## Sphingomyelin species in spent medium of human Huh7 hepatoma cells fed different saturated, cis and trans fatty acids

Huh7 human hepatoma cells were kept for 48 h in delipidated medium supplemented with BSA-bound palmitate (16:0), stearate (18:0), deuterated oleate (cis 18:1) or deuterated elaidate (trans 18:1), or with a BSA-ethanol vehicle. The medium was then collected and its sphingomyelin species were measured by targeted LC-MS/MS. Sphingomyelin is built from ceramide and phosphocholine, and liver cells release it into the medium, largely on secreted lipoproteins. The study asks how cis and trans fatty acids change this output, in the context of trans-fat-driven atherosclerosis.

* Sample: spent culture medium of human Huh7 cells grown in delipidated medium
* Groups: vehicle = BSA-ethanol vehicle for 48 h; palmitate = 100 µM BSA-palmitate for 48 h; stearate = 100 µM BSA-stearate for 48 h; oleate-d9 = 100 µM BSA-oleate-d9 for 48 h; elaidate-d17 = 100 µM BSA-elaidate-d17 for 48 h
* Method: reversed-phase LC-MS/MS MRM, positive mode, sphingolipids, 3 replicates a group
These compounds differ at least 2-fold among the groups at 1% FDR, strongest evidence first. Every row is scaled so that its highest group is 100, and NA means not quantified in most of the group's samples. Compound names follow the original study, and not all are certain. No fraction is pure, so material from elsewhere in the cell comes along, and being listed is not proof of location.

* SM 36:3;O2; vehicle = 19, palmitate = 15, stearate = 20, oleate-d9 = 100, elaidate-d17 = 12
* SM 38:0;O2; vehicle = 34, palmitate = 24, stearate = 100, oleate-d9 = 15, elaidate-d17 = 17
* SM 32:0;O2; vehicle = 65, palmitate = 33, stearate = 52, oleate-d9 = 100, elaidate-d17 = 29
* SM 36:0;O2; vehicle = 23, palmitate = 35, stearate = 100, oleate-d9 = 35, elaidate-d17 = 22
* SM 38:1;O2; vehicle = 38, palmitate = 47, stearate = 100, oleate-d9 = 47, elaidate-d17 = 29
* SM 34:0;O2; vehicle = 73, palmitate = 92, stearate = 89, oleate-d9 = 100, elaidate-d17 = 40
* SM 30:0;O2; vehicle = 69, palmitate = 26, stearate = 47, oleate-d9 = 100, elaidate-d17 = 25
* SM 44:2;O2; vehicle = 64, palmitate = 54, stearate = 100, oleate-d9 = 62, elaidate-d17 = 34
* SM 30:1;O2; vehicle = 87, palmitate = 38, stearate = 37, oleate-d9 = 100, elaidate-d17 = 30
* SM 36:1;O2; vehicle = 46, palmitate = 75, stearate = 100, oleate-d9 = 67, elaidate-d17 = 52
* SM 32:1;O2; vehicle = 89, palmitate = 67, stearate = 75, oleate-d9 = 100, elaidate-d17 = 48

In stearate-fed cells the medium was highest in long-chain species (SM 36:0, 38:0, 36:1, 38:1), which fits incorporation of the added 18:0 acyl chain into ceramide. In the oleate group several shorter species (SM 30:0, 30:1, 32:0, 32:1) and SM 36:3 reached their maxima instead. The values are relative signal intensities, and no sphingomyelin internal standard was among those spiked into the samples.